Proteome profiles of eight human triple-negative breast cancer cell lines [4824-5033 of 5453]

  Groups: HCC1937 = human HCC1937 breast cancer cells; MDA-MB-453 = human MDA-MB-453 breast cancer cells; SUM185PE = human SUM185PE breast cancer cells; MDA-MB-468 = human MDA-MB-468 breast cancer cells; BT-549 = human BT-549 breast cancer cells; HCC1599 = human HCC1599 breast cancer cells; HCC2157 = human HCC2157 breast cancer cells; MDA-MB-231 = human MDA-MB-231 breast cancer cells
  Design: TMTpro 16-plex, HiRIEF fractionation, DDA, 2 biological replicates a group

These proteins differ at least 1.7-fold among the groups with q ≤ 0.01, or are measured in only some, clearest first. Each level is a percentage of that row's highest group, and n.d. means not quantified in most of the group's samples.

gene_name,protein,HCC1937,MDA-MB-453,SUM185PE,MDA-MB-468,BT-549,HCC1599,HCC2157,MDA-MB-231
EIF5,Eukaryotic translation initiation factor 5,100,65,83,92,72,72,50,79
MADD,MAP kinase-activating death domain protein,54,100,67,93,59,57,47,99
DGKH,diacylglycerol kinase eta,59,100,54,72,81,58,48,58
CBX8,Chromobox protein homolog 8,64,100,80,70,55,88,82,66
EIF4A3,Eukaryotic initiation factor 4A-III,55,78,58,69,52,78,100,66
DIDO1,Death-inducer obliterator 1,62,100,86,64,71,81,86,54
ARHGDIA,Rho GDP-dissociation inhibitor 1,58,61,72,67,56,65,98,100
TIAM1,Rho guanine nucleotide exchange factor TIAM1,57,78,100,88,68,68,85,64
ARL3,ADP-ribosylation factor-like protein 3,57,100,98,84,100,73,66,92
BDH2,Dehydrogenase/reductase SDR family member 6,80,73,77,72,57,100,99,89
SMCHD1,Structural maintenance of chromosomes flexible hinge domain-containing protein 1,60,46,52,100,69,88,69,74
HSD17B10,3-hydroxyacyl-CoA dehydrogenase type-2,60,84,62,66,61,58,100,53
EPN1,Epsin-1,100,62,86,62,72,43,50,62
CAPRIN1,Caprin-1,61,60,50,100,58,74,63,67
TPCN1,Two pore channel protein 1,51,51,63,59,90,50,47,100
ZNF823,Zinc finger protein 823,84,60,100,72,67,75,75,56
SEC22B,Vesicle-trafficking protein SEC22b,67,66,100,65,65,55,70,83
TFAP4,Transcription factor AP-4,52,64,43,60,43,100,65,46
SYPL1,Synaptophysin-like protein 1,56,50,100,70,66,73,99,86
CYB5R3,NADH-cytochrome b5 reductase 3,79,48,100,48,71,52,58,66
JMJD8,JmjC domain-containing protein 8,55,73,67,49,56,52,100,63
SIDT2,SID1 transmembrane family member 2,47,48,100,44,61,50,63,79
HBS1L,HBS1-like protein,55,60,44,72,100,78,68,52
JPT1,Jupiter microtubule associated homolog 1,58,100,47,47,43,50,49,52
AK4,"Adenylate kinase 4, mitochondrial",65,55,62,100,52,57,92,60
CCDC149,Coiled-coil domain-containing protein 149,57,100,74,59,64,63,57,47
CMTR1,Cap-specific mRNA (nucleoside-2'-O-)-methyltransferase 1,51,63,45,64,64,66,73,100
GSR,"Glutathione reductase, mitochondrial",52,82,100,64,52,64,59,61
UBL7,Ubiquitin-like protein 7,62,61,83,61,100,47,78,60
ACAD8,"Isobutyryl-CoA dehydrogenase, mitochondrial",64,71,74,82,47,93,97,100
IMP3,U3 small nucleolar ribonucleoprotein protein IMP3,75,56,64,76,72,100,83,67
ADI1,Acireductone dioxygenase,93,56,53,100,53,53,63,65
CTCF,Transcriptional repressor CTCF,80,100,72,59,58,71,58,58
MTDH,Protein LYRIC,100,63,66,45,83,65,92,58
NUDCD1,NudC domain-containing protein 1,60,52,57,57,86,75,100,95
WWP2,NEDD4-like E3 ubiquitin-protein ligase WWP2,78,66,47,61,100,57,63,91
TSR3,18S rRNA aminocarboxypropyltransferase,86,79,64,94,93,57,60,100
OSBPL9,Oxysterol-binding protein-related protein 9,72,59,55,100,79,63,81,73
COQ9,"Ubiquinone biosynthesis protein COQ9, mitochondrial",100,97,82,83,63,63,100,51
USP7,Ubiquitin carboxyl-terminal hydrolase 7,46,74,100,51,55,66,50,58
ALG14,UDP-N-acetylglucosamine transferase subunit ALG14,49,69,84,100,68,54,87,64
TBC1D15,TBC1 domain family member 15,46,65,61,63,100,56,59,57
TTC28,tetratricopeptide repeat domain 28,59,79,56,57,100,64,54,78
MAML2,Mastermind-like protein 2,87,53,60,95,80,80,85,100
MEX3C,RNA-binding E3 ubiquitin-protein ligase MEX3C,57,74,68,71,79,100,77,52
PCBP1,Poly(rC)-binding protein 1,66,76,65,67,57,100,69,59
CCNE2,G1/S-specific cyclin-E2,80,100,53,71,98,75,84,61
UBTD2,Ubiquitin domain-containing protein 2,72,55,55,69,76,100,51,52
CCDC90B,"Coiled-coil domain-containing protein 90B, mitochondrial",78,53,54,85,53,52,53,100
TFIP11,Tuftelin-interacting protein 11,56,93,70,88,81,98,100,76
PON2,paraoxonase 2,50,85,100,55,70,52,64,59
OSER1,Oxidative stress-responsive serine-rich protein 1,70,51,49,95,81,100,70,74
AP1AR,AP-1 complex-associated regulatory protein,60,60,100,50,57,55,46,57
TMEM87B,transmembrane protein 87B,44,68,74,100,56,45,65,72
PRDM15,PR domain zinc finger protein 15,58,90,79,77,72,100,90,66
BRMS1,BRMS1 transcriptional repressor and anoikis regulator,76,55,53,70,53,100,55,47
NASP,Nuclear autoantigenic sperm protein,76,78,82,63,89,100,49,62
NLE1,Notchless protein homolog 1,53,69,44,56,58,75,96,100
TRIM16,Tripartite motif-containing protein 16,96,72,72,100,44,43,56,57
CCAR1,Cell division cycle and apoptosis regulator protein 1,69,100,90,65,47,72,43,63
RSF1,Remodeling and spacing factor 1,70,65,48,52,54,100,69,44
ZBTB4,Zinc finger and BTB domain-containing protein 4,84,57,100,76,80,77,98,88
RRP1,Ribosomal RNA processing protein 1 homolog A,75,48,57,86,81,100,70,61
CC2D1A,Coiled-coil and C2 domain-containing protein 1A,100,78,66,80,52,53,71,55
HLCS,Biotin--protein ligase,56,52,65,100,68,60,77,78
NATD1,Protein NATD1,81,55,77,48,100,50,53,63
MLYCD,"Malonyl-CoA decarboxylase, mitochondrial",82,55,96,100,50,50,64,59
GLTP,Glycolipid transfer protein,84,56,100,89,54,58,46,90
PARP12,Protein mono-ADP-ribosyltransferase PARP12,63,58,61,58,75,67,49,100
MTMR10,Myotubularin-related protein 10,57,100,56,54,57,80,63,51
SIPA1,signal-induced proliferation-associated 1,100,52,71,67,75,46,48,73
PCYOX1L,Prenylcysteine oxidase 1-like,58,51,100,58,54,78,81,55
ANKS1A,ankyrin repeat and sterile alpha motif domain containing 1A,56,61,84,93,56,81,100,68
FBXL15,F-box and leucine rich repeat protein 15,85,100,64,80,73,52,77,64
PPP5C,protein phosphatase 5 catalytic subunit,61,78,100,68,75,60,58,81
NME1-NME2,NME1-NME2 readthrough,87,62,55,52,54,100,54,76
FOXJ2,Forkhead box protein J2,100,78,67,65,62,54,49,53
XRCC3,X-ray repair cross complementing 3,91,92,62,51,68,100,90,84
COMMD1,COMM domain-containing protein 1,90,72,47,70,74,100,56,83
TOMM34,Mitochondrial import receptor subunit TOM34,83,49,57,48,64,63,100,73
GTPBP2,GTP-binding protein 2,47,57,100,58,67,61,62,88
ZNF830,Zinc finger protein 830,59,85,44,55,51,100,49,45
SENP2,Sentrin-specific protease 2,100,81,75,63,54,77,65,74
NLRX1,NLR family member X1,77,47,44,100,45,56,99,64
CAPZA2,F-actin-capping protein subunit alpha-2,57,74,86,79,74,75,79,100
LSM14A,Protein LSM14 homolog A,78,78,70,73,53,100,57,51
UBE2S,Ubiquitin-conjugating enzyme E2 S,96,54,51,72,100,70,53,72
CDK8,Cyclin-dependent kinase 8,66,67,100,73,78,73,79,55
PARD3,Partitioning defective 3 homolog,81,54,72,75,100,78,69,82
DCUN1D1,DCN1-like protein 1,100,70,54,51,54,79,52,50
TMPPE,Transmembrane protein with metallophosphoesterase domain,68,58,100,52,73,59,51,100
NHS,NHS actin remodeling regulator,62,82,61,82,53,84,56,100
IAH1,isoamyl acetate hydrolyzing esterase 1 (putative),98,79,100,96,46,78,55,82
TOR1AIP2,Torsin-1A-interacting protein 2,63,66,56,74,100,62,58,76
PFN1,Profilin-1,89,49,68,58,100,51,52,74
E4F1,E4F transcription factor 1,56,100,69,64,62,81,67,62
PRORP,Mitochondrial ribonuclease P catalytic subunit,63,100,62,56,58,53,74,59
ARID4A,AT-rich interactive domain-containing protein 4A,86,100,90,83,54,78,60,70
ZNF670,Zinc finger protein 670,66,77,64,66,57,100,77,49
GON4L,GON-4-like protein,75,85,59,74,66,100,53,58
PITHD1,PITH domain-containing protein 1,74,75,86,100,83,57,86,71
FKRP,Ribitol 5-phosphate transferase FKRP,83,62,58,80,84,64,65,100
ANP32A,Acidic leucine-rich nuclear phosphoprotein 32 family member A,87,100,66,46,45,94,52,49
TAOK1,Serine/threonine-protein kinase TAO1,87,82,100,71,59,76,49,85
TXNL1,Thioredoxin-like protein 1,54,100,75,92,97,65,69,83
POLR1B,DNA-directed RNA polymerase I subunit RPA2,49,48,46,63,74,100,94,78
C1QBP,"Complement component 1 Q subcomponent-binding protein, mitochondrial",73,46,83,55,100,77,84,62
MED29,Mediator of RNA polymerase II transcription subunit 29,93,57,54,51,52,100,44,53
PACS1,Phosphofurin acidic cluster sorting protein 1,70,82,88,67,64,56,100,100
CSE1L,Exportin-2,49,57,48,50,59,59,100,65
DHX35,Probable ATP-dependent RNA helicase DHX35,52,72,54,57,57,100,76,73
NR2F6,Nuclear receptor subfamily 2 group F member 6,84,87,81,100,56,89,77,63
ZFTRAF1,Zinc finger TRAF-type-containing protein 1,100,63,76,57,76,71,70,67
SCYL2,SCY1-like protein 2,74,87,100,68,67,53,72,66
TKTL2,Transketolase-like protein 2,48,51,100,45,48,51,74,60
GPSM2,G protein signaling modulator 2,86,74,49,93,100,73,68,86
PPP2R5D,Serine/threonine-protein phosphatase 2A 56 kDa regulatory subunit delta isoform,73,56,48,69,65,61,64,100
TANGO2,Transport and Golgi organization protein 2 homolog,65,100,79,63,51,73,69,71
ZPR1,Zinc finger protein ZPR1,87,62,59,92,77,56,60,100
EIF4G2,Eukaryotic translation initiation factor 4 gamma 2,72,57,77,100,73,70,70,84
TTLL5,tubulin tyrosine ligase like 5,73,100,49,69,98,46,71,91
TEFM,"Transcription elongation factor, mitochondrial",63,77,60,76,54,85,100,89
VMA21,Vacuolar ATPase assembly integral membrane protein VMA21,52,64,55,69,100,46,71,68
DTX3L,E3 ubiquitin-protein ligase DTX3L,97,67,66,100,97,49,55,80
MGAT5,"Alpha-1,6-mannosylglycoprotein 6-beta-N-acetylglucosaminyltransferase A",54,98,62,62,72,77,100,70
TBRG4,FAST kinase domain-containing protein 4,54,62,74,77,71,64,100,66
RPL7L1,Ribosomal protein uL30-like,65,57,55,66,65,86,100,72
ADCY6,Adenylate cyclase type 6,45,100,83,50,55,50,50,47
VPS35,Vacuolar protein sorting-associated protein 35,51,80,100,70,64,65,78,71
ZMIZ1,Zinc finger MIZ domain-containing protein 1,57,82,86,58,63,82,100,58
CILK1,Serine/threonine-protein kinase ICK,56,85,74,83,100,79,77,73
WDHD1,WD repeat and HMG-box DNA-binding protein 1,65,92,46,53,79,57,65,100
VPS37A,Vacuolar protein sorting-associated protein 37A,86,54,67,67,100,49,70,68
PCGF2,Polycomb group RING finger protein 2,88,57,59,58,49,100,63,75
CTNND1,Catenin delta-1,100,64,85,79,74,54,62,64
SETD5,Histone-lysine N-methyltransferase SETD5,55,84,100,60,74,100,79,57
GPSM1,G protein signaling modulator 1,63,57,89,68,94,100,80,85
FAHD1,"Oxaloacetate tautomerase FAHD1, mitochondrial",70,100,81,47,65,82,70,60
ZNF410,Zinc finger protein 410,71,100,64,57,52,57,60,68
FBXO44,F-box only protein 44,100,57,63,72,83,48,92,64
ZSCAN21,Zinc finger and SCAN domain-containing protein 21,64,71,65,62,52,100,46,62
RBM23,RNA binding motif protein 23,100,94,80,55,59,60,54,57
MEN1,menin 1,55,72,62,65,54,100,93,68
PACS2,Phosphofurin acidic cluster sorting protein 2,57,89,100,57,58,68,79,62
PLCG1,"1-phosphatidylinositol 4,5-bisphosphate phosphodiesterase gamma-1",50,64,82,76,100,71,99,91
NECAP1,NECAP endocytosis associated 1,100,68,86,58,55,59,55,73
SH2D3A,SH2 domain-containing protein 3A,100,67,76,75,54,74,66,63
PMEPA1,Protein TMEPAI,47,89,59,60,100,64,62,48
LRR1,Leucine-rich repeat protein 1,63,100,50,64,83,76,64,74
FKBP1A,Peptidyl-prolyl cis-trans isomerase FKBP1A,96,50,100,69,80,55,56,97
LYAR,Cell growth-regulating nucleolar protein,65,56,47,79,79,100,72,90
YTHDC2,3'-5' RNA helicase YTHDC2,45,61,70,75,60,63,100,65
ZBED1,E3 SUMO-protein ligase ZBED1,66,57,63,78,100,63,84,67
MRS2,magnesium transporter MRS2,73,51,70,100,57,55,67,72
ILK,Scaffold protein ILK,63,61,79,75,63,57,75,100
FRS2,Fibroblast growth factor receptor substrate 2,73,73,100,59,80,57,49,62
SPOUT1,28S rRNA (uridine-N(3))-methyltransferase,61,60,55,66,50,100,83,59
ZNF569,Zinc finger protein 569,75,70,73,59,53,100,55,57
BCS1L,Mitochondrial chaperone BCS1,55,100,78,74,75,82,91,69
ZNF710,Zinc finger protein 710,72,63,100,79,55,91,87,68
URB2,Unhealthy ribosome biogenesis protein 2 homolog,48,46,48,60,59,85,100,60
RRAGC,Ras-related GTP-binding protein C,46,62,53,71,100,50,74,73
WDR45B,WD repeat domain phosphoinositide-interacting protein 3,48,62,60,71,66,82,88,100
ATAT1,Alpha-tubulin N-acetyltransferase 1,57,62,61,95,100,87,86,86
BPNT1,"3'(2'),5'-bisphosphate nucleotidase 1",69,90,68,64,53,82,100,54
NARS1,"Asparagine--tRNA ligase, cytoplasmic",55,84,84,83,100,90,92,88
NFE2L2,Nuclear factor erythroid 2-related factor 2,86,70,100,95,69,97,51,91
ENGASE,Cytosolic endo-beta-N-acetylglucosaminidase,67,77,61,81,46,96,100,77
AGGF1,Angiogenic factor with G patch and FHA domains 1,75,92,100,79,71,64,52,58
KCNAB2,Voltage-gated potassium channel subunit beta-2,61,96,69,63,59,51,84,100
PPA2,"Inorganic pyrophosphatase 2, mitochondrial",81,89,100,52,62,60,62,66
MAP2K2,Dual specificity mitogen-activated protein kinase kinase 2,85,86,85,72,82,58,100,90
UBL4A,Ubiquitin-like protein 4A,72,70,88,100,80,60,47,53
TRMT5,tRNA (guanine(37)-N(1))-methyltransferase,77,86,70,57,88,77,95,100
SRPRA,Signal recognition particle receptor subunit alpha,62,50,100,85,67,51,71,82
CDT1,DNA replication factor Cdt1,100,68,57,74,61,53,57,61
RALY,RNA-binding protein Raly,71,76,100,57,61,67,76,60
MECR,"Enoyl-[acyl-carrier-protein] reductase, mitochondrial",94,69,83,50,59,65,100,73
RBM42,RNA-binding protein 42,65,50,49,65,52,100,48,48
VTA1,vesicle trafficking 1,92,62,57,85,95,100,55,56
LNX2,Ligand of Numb protein X 2,73,100,97,56,82,70,93,66
SNX11,Sorting nexin-11,100,70,74,75,80,80,51,84
GULP1,PTB domain-containing engulfment adapter protein 1,98,57,100,58,88,63,63,97
GTDC1,glycosyltransferase like domain containing 1,70,97,71,100,56,72,77,90
SAV1,Protein salvador homolog 1,100,51,56,67,52,50,47,63
OTUD4,OTU domain-containing protein 4,81,64,73,78,89,69,57,100
ADNP2,Activity-dependent neuroprotector homeobox protein 2,48,96,70,54,64,100,72,55
LMNA,Prelamin-A/C,100,57,54,72,73,68,50,80
PIP4K2B,Phosphatidylinositol 5-phosphate 4-kinase type-2 beta,63,100,72,54,68,71,59,73
VAPB,Vesicle-associated membrane protein-associated protein B/C,100,63,100,51,52,70,77,53
JMJD1C,Probable JmjC domain-containing histone demethylation protein 2C,52,76,100,85,77,94,74,87
SAP30L,Histone deacetylase complex subunit SAP30L,94,72,75,100,62,97,47,70
ARHGAP35,Rho GTPase activating protein 35,52,100,59,63,61,49,47,74
EXOSC4,Exosome complex component RRP41,77,68,66,48,74,100,56,71
PPP1R11,E3 ubiquitin-protein ligase PPP1R11,93,58,80,100,83,68,49,86
MYO10,Unconventional myosin-X,68,58,51,66,100,96,57,81
INPP4A,Inositol polyphosphate-4-phosphatase type I A,52,59,100,77,63,84,59,89
SLC17A5,Sialin,73,58,80,84,87,63,61,100
KNOP1,Lysine-rich nucleolar protein 1,52,96,51,75,64,100,60,56
METTL6,"methyltransferase 6, methylcytidine",66,87,96,53,100,80,87,77
TNPO1,Transportin-1,57,70,81,65,100,62,81,88
DUSP14,Dual specificity protein phosphatase 14,59,58,74,71,57,100,74,82
ZC3H3,Zinc finger CCCH domain-containing protein 3,99,64,80,63,74,100,72,53
TCF19,Transcription factor 19,100,96,55,78,92,81,89,89
MEF2D,Myocyte-specific enhancer factor 2D,68,70,78,84,54,100,54,62
CSNK1A1,Casein kinase I isoform alpha,100,77,76,70,61,72,73,56
MPHOSPH8,M-phase phosphoprotein 8,71,100,62,56,57,69,46,62
WDR41,WD repeat-containing protein 41,47,81,76,65,58,60,100,56
MON1A,Vacuolar fusion protein MON1 homolog A,60,73,79,57,94,64,100,76
FBXL4,F-box/LRR-repeat protein 4,54,60,61,62,60,75,100,72